## Streptococcus pneumoniae strain 4559 proteome across serum, glucose and galactose growth

Cells of Streptococcus pneumoniae strain 4559 were grown in serum, or in chemically defined RPMI medium containing glucose or galactose as the added sugar, and their whole-cell proteomes were compared. Serum cultures differ from the RPMI cultures in inoculum density and incubation scheme as well as in nutrients. Galactose is taken up by phosphotransferase and ABC systems and fed into the tagatose-6-phosphate and Leloir pathways.

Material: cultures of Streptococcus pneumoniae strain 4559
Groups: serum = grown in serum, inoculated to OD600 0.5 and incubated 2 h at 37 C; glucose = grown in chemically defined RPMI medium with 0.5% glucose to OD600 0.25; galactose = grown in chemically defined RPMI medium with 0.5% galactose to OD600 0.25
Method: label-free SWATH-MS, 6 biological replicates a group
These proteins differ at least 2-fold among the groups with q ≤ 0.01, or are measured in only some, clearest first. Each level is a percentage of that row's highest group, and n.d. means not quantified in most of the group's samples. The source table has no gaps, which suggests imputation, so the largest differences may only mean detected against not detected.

Id,Name,serum,glucose,galactose
WP_000047000.1,galactokinase,13,6,100
WP_001135651.1,N-acetylmannosamine-6-phosphate 2-epimerase,100,5,7
adhE,Aldehyde-alcohol dehydrogenase,5,71,100
WP_000805601.1,5-(carboxyamino)imidazole ribonucleotide mutase,6,100,53
WP_000604272.1,tagatose-6-phosphate kinase,30,8,100
galT,Galactose-1-phosphate uridylyltransferase,16,7,100
WP_127820913.1,YSIRK-type signal peptide-containing protein,100,6,8
WP_000029272.1,galactose-6-phosphate isomerase subunit LacA,17,8,100
WP_000590563.1,PTS sugar transporter subunit IIB,26,8,100
WP_000078473.1,N-acetylmannosamine-6-phosphate 2-epimerase,100,9,17
xpt,Xanthine phosphoribosyltransferase,10,100,44
WP_001229139.1,tagatose-bisphosphate aldolase,35,10,100
WP_000845290.1,formate--tetrahydrofolate ligase,10,100,87
WP_000672121.1,carbohydrate ABC transporter substrate-binding protein,100,8,13
WP_000199383.1,NADP-dependent glyceraldehyde-3-phosphate dehydrogenase,12,100,17
WP_000013420.1,carbamate kinase,100,9,10
WP_000697295.1,glycogen synthase GlgA,100,13,17
WP_000338733.1,PTS galactitol transporter subunit IIC,23,8,100
WP_000121618.1,4-hydroxy-tetrahydrodipicolinate synthase,17,100,100
WP_001032485.1,YSIRK-type signal peptide-containing protein,100,15,26
WP_000864619.1,glucosamine-6-phosphate deaminase,100,12,13
WP_000679924.1,family 20 glycosylhydrolase,100,13,14
WP_000395924.1,type 1 glycerol-3-phosphate oxidase,100,10,11
WP_000542472.1,aspartate-semialdehyde dehydrogenase,17,92,100
WP_001216910.1,galactose-6-phosphate isomerase subunit LacB,26,9,100
SP_0092,Carbohydrate ABC transporter substrate-binding protein,100,15,16
WP_000241719.1,Gfo/Idh/MocA family oxidoreductase,100,13,14
WP_001232816.1,LPXTG-anchored pullulanase SpuA,100,14,14
glgC,Glucose-1-phosphate adenylyltransferase,100,15,23
WP_000285698.1,transcription antiterminator,100,12,17
ilvC,Ketol-acid reductoisomerase (NADP(+)),19,100,95
WP_000748875.1,peptide ABC transporter substrate-binding protein,14,83,100
WP_000795204.1,YSIRK-type signal peptide-containing protein,100,14,17
WP_127820916.1,extracellular solute-binding protein,100,10,14
WP_000156967.1,PTS system mannose/fructose/N-acetylgalactosamine-transporter subunit IIB,100,15,31
WP_001152992.1,DNA gyrase subunit A,100,20,19
WP_000610745.1,adenylosuccinate lyase,18,100,59
WP_012386583.1,phosphoribosylaminoimidazolesuccinocarboxamide synthase,10,100,41
WP_000109957.1,CsbD family protein,100,7,11
WP_001156541.1,UDP-glucose 4-epimerase GalE,19,44,100
WP_001843998.1,carbonic anhydrase,23,100,82
WP_000912476.1,PTS sugar transporter subunit IIB,100,17,20
WP_000687070.1,glucose-1-phosphate adenylyltransferase subunit GlgD,100,16,21
WP_050197950.1,N-acetylmuramoyl-L-alanine amidase family protein,100,21,14
WP_001029580.1,thioredoxin,100,27,27
WP_000795130.1,acetylxylan esterase,100,15,23
WP_000361173.1,phosphoribosylformylglycinamidine synthase,24,100,44
WP_000167081.1,bifunctional phosphoribosylaminoimidazolecarboxamide formyltransferase/IMP cyclohydrolase,12,100,45
WP_000747289.1,4-alpha-glucanotransferase,100,23,23
WP_000858246.1,siderophore ABC transporter substrate-binding protein,100,20,27
WP_000370271.1,"1,4-alpha-glucan branching protein GlgB",100,19,27
amiF,Oligopeptide transport ATP-binding protein AmiF,29,89,100
WP_001030031.1,rhodanese-related sulfurtransferase,28,89,100
WP_000884246.1,serine--tRNA ligase,27,100,87
WP_012386762.1,PTS sugar transporter subunit IIA,37,15,100
WP_000120709.1,L-lactate oxidase,100,25,39
WP_000759185.1,amino acid ABC transporter substrate-binding protein,25,97,100
WP_000434643.1,thioredoxin,100,21,25
WP_050101952.1,TRZ/ATZ family protein,21,100,84
WP_000094623.1,arginine deiminase,100,15,17
WP_000221713.1,bifunctional hydroxymethylpyrimidine kinase/phosphomethylpyrimidine kinase,100,23,31
WP_000212522.1,LacI family DNA-binding transcriptional regulator,52,20,100
WP_000209199.1,glutamyl aminopeptidase,100,28,29
WP_000699369.1,pyroglutamyl-peptidase I,27,90,100
WP_000263078.1,glycoside hydrolase family 125 protein,100,17,23
WP_000076479.1,CoA-binding protein,100,20,22
WP_001134457.1,N-acetylglucosamine-6-phosphate deacetylase,100,17,24
WP_000159554.1,ABC transporter ATP-binding protein,29,87,100
WP_000219018.1,branched-chain amino acid aminotransferase,26,98,100
WP_000182971.1,ABC transporter permease/substrate-binding protein,100,30,36
WP_000359341.1,PTS lactose transporter subunit IIBC,100,25,37
WP_000076776.1,glycerol kinase GlpK,100,22,18
WP_000099025.1,5-(carboxyamino)imidazole ribonucleotide synthase,18,100,58
WP_000738758.1,sugar ABC transporter substrate-binding protein,100,26,25
WP_000537365.1,sodium/solute symporter,100,27,47
guaA,GMP synthase [glutamine-hydrolyzing],31,100,84
WP_000649468.1,zinc-dependent alcohol dehydrogenase family protein,100,31,50
WP_000767195.1,DUF1827 family protein,100,30,30
WP_000649161.1,alcohol dehydrogenase AdhP,27,35,100
WP_001813611.1,ABC transporter ATP-binding protein,100,26,37
WP_000842560.1,peptide ABC transporter substrate-binding protein,30,100,69
WP_000502558.1,glycoside hydrolase family 32 protein,100,21,24
WP_000280537.1,helix-turn-helix domain-containing protein,100,9,15
WP_001281524.1,N-acetylneuraminate lyase,100,26,39
spxB,Pyruvate oxidase,100,34,53
WP_000565531.1,ABC transporter ATP-binding protein,18,100,11
WP_000432779.1,alpha-mannosidase,100,25,31
WP_000022815.1,phosphopyruvate hydratase,27,100,94
WP_000903548.1,SIS domain-containing protein,100,29,59
WP_000728637.1,efflux RND transporter periplasmic adaptor subunit,20,100,30
WP_000686966.1,Sapep family Mn(2+)-dependent dipeptidase,100,25,25
WP_000799053.1,NAD(+) kinase,31,100,96
WP_000002996.1,UMP kinase,28,100,99
WP_000073428.1,IMP dehydrogenase,27,100,96
WP_000752700.1,dihydrolipoamide acetyltransferase,100,31,32
WP_000742232.1,peptide ABC transporter substrate-binding protein,36,95,100
WP_001002570.1,ABC transporter ATP-binding protein,100,22,22
WP_000216377.1,homoserine dehydrogenase,41,95,100
SPP_0289,UPF0210 protein SPP_0289,38,97,100
WP_001288289.1,pyruvate formate lyase-activating protein,19,63,100
WP_000772184.1,phosphoribosylamine--glycine ligase,23,100,58
WP_000570244.1,DUF4649 family protein,100,16,20
WP_000030213.1,alkaline shock response membrane anchor protein AmaP,100,39,46
WP_001808467.1,cell division regulator GpsB,21,100,94
WP_049778902.1,polysaccharide deacetylase family protein,100,26,25
WP_000033099.1,phosphopentomutase,100,30,35
tmcAL,tRNA(Met) cytidine acetate ligase,100,34,17
WP_000782680.1,adaptor protein MecA,33,100,94
WP_000958925.1,FAD-containing oxidoreductase,100,30,33
WP_000946463.1,phosphate signaling complex protein PhoU,35,100,91
WP_001029883.1,translation initiation factor IF-1,18,100,83
WP_000766087.1,50S ribosomal protein L15,8,100,76
WP_001052652.1,lactoylglutathione lyase,100,16,37
WP_001813554.1,hypothetical protein,11,100,83
WP_001085675.1,50S ribosomal protein L1,30,100,82
WP_000260642.1,formate C-acetyltransferase,28,35,100
purM,Phosphoribosylformylglycinamidine cyclo-ligase,27,100,51
WP_001156802.1,alpha-glucosidase,100,28,27
WP_000199540.1,NADP-specific glutamate dehydrogenase,28,86,100
WP_000571283.1,ABC transporter ATP-binding protein,100,30,42
WP_001126409.1,carbamoyl-phosphate synthase large subunit,100,39,46
WP_000248712.1,Gfo/Idh/MocA family oxidoreductase,100,35,62
WP_001282958.1,tRNA 2-thiouridine(34) synthase MnmA,100,41,39
WP_000158722.1,cysteine hydrolase,25,81,100
WP_001812010.1,uracil phosphoribosyltransferase,100,45,46
licC,Choline-phosphate cytidylyltransferase,35,100,83
WP_000229959.1,sn-glycerol-3-phosphate ABC transporter ATP-binding protein UgpC,100,32,42
WP_000278879.1,response regulator transcription factor,100,31,48
WP_000747993.1,aspartate--ammonia ligase,37,100,98
WP_000185363.1,ornithine carbamoyltransferase,100,23,31
WP_000220633.1,amidophosphoribosyltransferase,28,100,48
WP_001813565.1,3-phosphoshikimate 1-carboxyvinyltransferase,35,100,96
WP_000268654.1,CBS domain-containing protein,100,31,59
psaA,Manganese ABC transporter substrate-binding lipoprotein PsaA,21,93,100
WP_000196555.1,beta-galactosidase,100,27,40
WP_000920643.1,DeoR/GlpR transcriptional regulator,100,36,26
WP_000732436.1,bacteriocin-associated integral membrane family protein,100,18,32
WP_012386898.1,bacteriocin-associated integral membrane family protein,21,100,14
WP_000649422.1,galactose mutarotase,100,27,46
WP_000105361.1,thiamine pyrophosphate-dependent dehydrogenase E1 component subunit alpha,100,36,35
WP_000205157.1,peptide cleavage/export ABC transporter BlpA,100,26,28
WP_000778714.1,UDP-N-acetylmuramoyl-tripeptide--D-alanyl-D-alanine ligase,100,39,43
WP_001141619.1,nucleoid-associated protein,100,28,29
atpB,V-type ATP synthase beta chain,100,35,56
gmk,Guanylate kinase,43,99,100
WP_000260666.1,type I glyceraldehyde-3-phosphate dehydrogenase,34,99,100
WP_000861662.1,UDP-N-acetylglucosamine--LPS N-acetylglucosamine transferase,20,100,93
WP_001142507.1,polysaccharide biosynthesis tyrosine autokinase CpsD,27,100,67
WP_000282467.1,single-stranded DNA-binding protein,22,100,21
WP_000575519.1,serine hydroxymethyltransferase,41,100,82
WP_001284128.1,phosphopantothenoylcysteine decarboxylase,34,43,100
WP_000616545.1,50S ribosomal protein L14,14,100,81
WP_000095478.1,extracellular solute-binding protein,100,35,40
WP_000109141.1,50S ribosomal protein L21,19,100,88
WP_001042814.1,pyruvate kinase,37,100,70
WP_000248305.1,glycyl radical protein,100,35,33
WP_000259249.1,glutaredoxin-like protein NrdH,22,100,72
WP_000249550.1,type II/IV secretion system protein,24,100,16
WP_001001621.1,30S ribosomal protein S1,36,100,92
WP_000140849.1,NADPH-dependent oxidoreductase,41,88,100
WP_000191784.1,V-type ATP synthase subunit A,100,38,67
WP_000603780.1,"transketolase, partial",100,36,33
WP_000653403.1,redox-sensing transcriptional repressor Rex,33,100,98
WP_000575207.1,ABC transporter ATP-binding protein,100,39,39
WP_000222983.1,ROK family protein,100,24,37
WP_001209588.1,glutathione-disulfide reductase,100,34,32
WP_000725682.1,ABC transporter substrate-binding protein,100,22,37
WP_000229856.1,DNA starvation/stationary phase protection protein,28,100,98
WP_001196961.1,50S ribosomal protein L7/L12,27,100,80
WP_000400073.1,enoyl-CoA hydratase,40,100,56
WP_000204727.1,L-lactate dehydrogenase,36,100,87
WP_000940730.1,GTP-sensing pleiotropic transcriptional regulator CodY,29,100,88
WP_000726146.1,ABC transporter substrate-binding protein,44,100,93
WP_000866698.1,response regulator transcription factor,100,37,45
WP_000109217.1,phosphate ABC transporter ATP-binding protein,46,100,78
WP_000246083.1,cytidine deaminase,100,30,46
WP_000701427.1,PTS fructose transporter subunit IIC,100,42,37
WP_000917600.1,DeoR/GlpR transcriptional regulator,77,42,100
WP_000256028.1,thiol peroxidase,23,74,100
WP_000747771.1,M15 family metallopeptidase,100,32,27
WP_001162941.1,dihydrolipoyl dehydrogenase,100,43,38
WP_001284513.1,30S ribosomal protein S10,21,100,100
WP_000024543.1,50S ribosomal protein L4,21,100,83
WP_000185298.1,PTS mannose/fructose/sorbose transporter family subunit IID,100,30,56
WP_001269466.1,aldo/keto reductase family oxidoreductase,100,40,33
WP_000171227.1,"alpha,alpha-phosphotrehalase",100,39,33
WP_000759902.1,ABC transporter permease,46,94,100
WP_001061152.1,excinuclease ABC subunit UvrC,100,33,32
WP_001002347.1,hypothetical protein,100,42,34
WP_001140412.1,RidA family protein,100,26,20
WP_001828347.1,glycosyltransferase family 2 protein,100,23,38
WP_001096743.1,phosphoglycerate kinase,37,97,100
WP_001180421.1,FtsX-like permease family protein,27,100,29
WP_000348122.1,aquaporin family protein,21,82,100
WP_000363054.1,methylenetetrahydrofolate--tRNA-(uracil(54)-C(5))-methyltransferase (FADH(2)-oxidizing) TrmFO,100,44,46
WP_000105310.1,segregation/condensation protein B,100,35,32
WP_000818203.1,peptide-methionine (R)-S-oxide reductase MsrB,48,100,97
WP_000071389.1,PolC-type DNA polymerase III,100,32,47
WP_000364990.1,YneF family protein,20,100,77
WP_000185367.1,hypothetical protein,100,25,40
WP_001048153.1,signal peptidase I,100,26,35
WP_000599107.1,ribosome-associated translation inhibitor RaiA,100,40,54
WP_000064115.1,Asp23/Gls24 family envelope stress response protein,100,40,50
WP_000639662.1,cysteine desulfurase,100,44,50
WP_001244305.1,lantibiotic biosynthesis protein,26,100,88
WP_012386624.1,50S ribosomal protein L30,36,100,84
SPCG_2061,N-acetyldiaminopimelate deacetylase,47,88,100
WP_000359282.1,NCS2 family permease,100,33,28
WP_001844398.1,helix-turn-helix domain-containing protein,43,100,86
WP_000170191.1,insulinase family protein,100,45,44
WP_000869675.1,aspartate kinase,50,97,100
WP_001284639.1,HU family DNA-binding protein,40,100,97
WP_000915928.1,NAD(P)H-dependent oxidoreductase,100,30,80
aroE,Shikimate dehydrogenase (NADP(+)),30,86,100
WP_000892185.1,hypoxanthine phosphoribosyltransferase,37,93,100
WP_001078331.1,PTS lactose/cellobiose transporter subunit IIA,100,29,36
WP_000088777.1,saccharopine dehydrogenase family protein,38,93,100
WP_001227738.1,DUF1002 domain-containing protein,100,45,44
WP_000521411.1,phosphoglucosamine mutase,100,44,45
WP_000164111.1,translational GTPase TypA,39,100,73
WP_000673689.1,NAD(P)H-dependent oxidoreductase,100,47,81
WP_000792154.1,peptide ABC transporter substrate-binding protein,49,100,89
WP_000771105.1,choline-binding protein CbpC,100,27,29
WP_000201300.1,ribosome biogenesis GTPase YlqF,100,40,43
WP_000619143.1,metal ABC transporter ATP-binding protein,41,89,100
ply,Pneumolysin,40,100,100
WP_001102216.1,proteinase,40,100,78
WP_000151313.1,nicotinate-nucleotide adenylyltransferase,100,38,43
WP_000256934.1,16S rRNA (cytosine(967)-C(5))-methyltransferase RsmB,36,100,83
trmD,tRNA (guanine-N(1)-)-methyltransferase,100,52,47
WP_001142141.1,SDR family oxidoreductase,32,100,98
WP_000773226.1,DUF177 domain-containing protein,46,86,100
WP_000138517.1,pyridoxal 5'-phosphate synthase lyase subunit PdxS,40,100,72
WP_045605469.1,bifunctional folylpolyglutamate synthase/dihydrofolate synthase,100,41,44
WP_001013254.1,tRNA pseudouridine(55) synthase TruB,49,95,100
WP_000040907.1,aminopeptidase P family protein,40,82,100
WP_000517379.1,YtxH domain-containing protein,39,88,100
WP_000136861.1,PTS mannose/fructose/sorbose transporter family subunit IID,37,54,100
WP_000422599.1,YihA family ribosome biogenesis GTP-binding protein,100,49,44
WP_001040907.1,hypothetical protein,38,70,100
WP_001036128.1,BMP family ABC transporter substrate-binding protein,46,97,100
WP_000451134.1,50S ribosomal protein L11 methyltransferase,42,100,81
dapH,"2,3,4,5-tetrahydropyridine-2,6-dicarboxylate N-acetyltransferase",48,100,95
WP_000640782.1,1-phosphofructokinase,100,48,40
WP_000219938.1,DegV family protein,47,100,58
WP_001085463.1,recombinase RecA,36,100,47
WP_000974746.1,superoxide dismutase,100,45,57
WP_000081011.1,NAD(P)/FAD-dependent oxidoreductase,50,100,91
WP_001040724.1,elongation factor Tu,44,100,100
WP_000119153.1,GntR family transcriptional regulator,100,59,37
WP_127820890.1,2-amino-4-hydroxy-6-hydroxymethyldihydropteridine diphosphokinase,47,96,100
WP_000958770.1,ATP-binding cassette domain-containing protein,46,99,100
WP_000429299.1,ribose-5-phosphate isomerase RpiA,100,43,46
WP_000068050.1,F0F1 ATP synthase subunit epsilon,34,100,90
WP_001813535.1,Holliday junction branch migration DNA helicase RuvB,100,43,52
WP_001063387.1,ATP-dependent Clp protease ATP-binding subunit,100,44,42
WP_000188505.1,metal-dependent transcriptional regulator,36,100,98
WP_000699488.1,phosphopantothenate--cysteine ligase,47,51,100
WP_001003001.1,ribosome silencing factor,39,100,99
WP_000587444.1,bifunctional riboflavin kinase/FAD synthetase,52,100,40
WP_000124836.1,50S ribosomal protein L20,100,44,48
WP_000251325.1,beta-N-acetylhexosaminidase,100,39,53
WP_001813261.1,phenylalanine--tRNA ligase subunit alpha,46,100,77
WP_000794778.1,bifunctional hydroxymethylpyrimidine kinase/phosphomethylpyrimidine kinase,48,100,80
WP_000094360.1,F0F1 ATP synthase subunit beta,49,100,85
WP_139665152.1,peptidase S74,100,48,43
WP_000268761.1,30S ribosomal protein S16,39,98,100
WP_001123793.1,"bifunctional (p)ppGpp synthetase/guanosine-3',5'-bis(diphosphate) 3'-pyrophosphohydrolase",100,47,45
WP_000022084.1,purine-nucleoside phosphorylase,100,45,68
cinA,Putative competence-damage inducible protein,42,100,53
WP_000526245.1,hypothetical protein,100,54,45
WP_000164301.1,ROK family protein,100,46,56
WP_000119707.1,DUF1912 family protein,100,47,50
WP_001041150.1,DUF1642 domain-containing protein,100,60,49
WP_000661009.1,aminotransferase class I/II-fold pyridoxal phosphate-dependent enzyme,46,73,100
WP_000465397.1,preprotein translocase subunit SecY,43,100,94
WP_000177175.1,threonine synthase,49,100,80
WP_000595758.1,hypothetical protein,49,100,97
WP_001808667.1,sugar ABC transporter permease,100,44,43
dapB,4-hydroxy-tetrahydrodipicolinate reductase,100,53,49
WP_000079148.1,universal stress protein,100,45,56
WP_000036043.1,manganese-dependent inorganic pyrophosphatase,49,98,100
WP_000609886.1,ribitol-5-phosphate dehydrogenase,100,57,50
WP_000451369.1,class 1b ribonucleoside-diphosphate reductase subunit beta,46,93,100
WP_001203672.1,transcriptional repressor NrdR,100,50,52
WP_000206761.1,carboxymuconolactone decarboxylase family protein,100,49,89
WP_000054195.1,ABC transporter ATP-binding protein,100,63,49
WP_000520642.1,response regulator transcription factor,100,48,60

The galactose-grown cells show a coordinated rise of galactokinase, galactose-1-phosphate uridylyltransferase, LacA and LacB, tagatose-6-phosphate kinase, tagatose-bisphosphate aldolase and a galactitol-family PTS permease. Serum cultures carry high amino-sugar and glycan-use enzymes (N-acetylmannosamine-6-phosphate epimerases, glucosamine-6-phosphate deaminase, a family 20 glycosyl hydrolase, SpuA) along with arginine deiminase and carbamate kinase of the arginine deiminase pathway. Ribosomal proteins are somewhat lower in serum.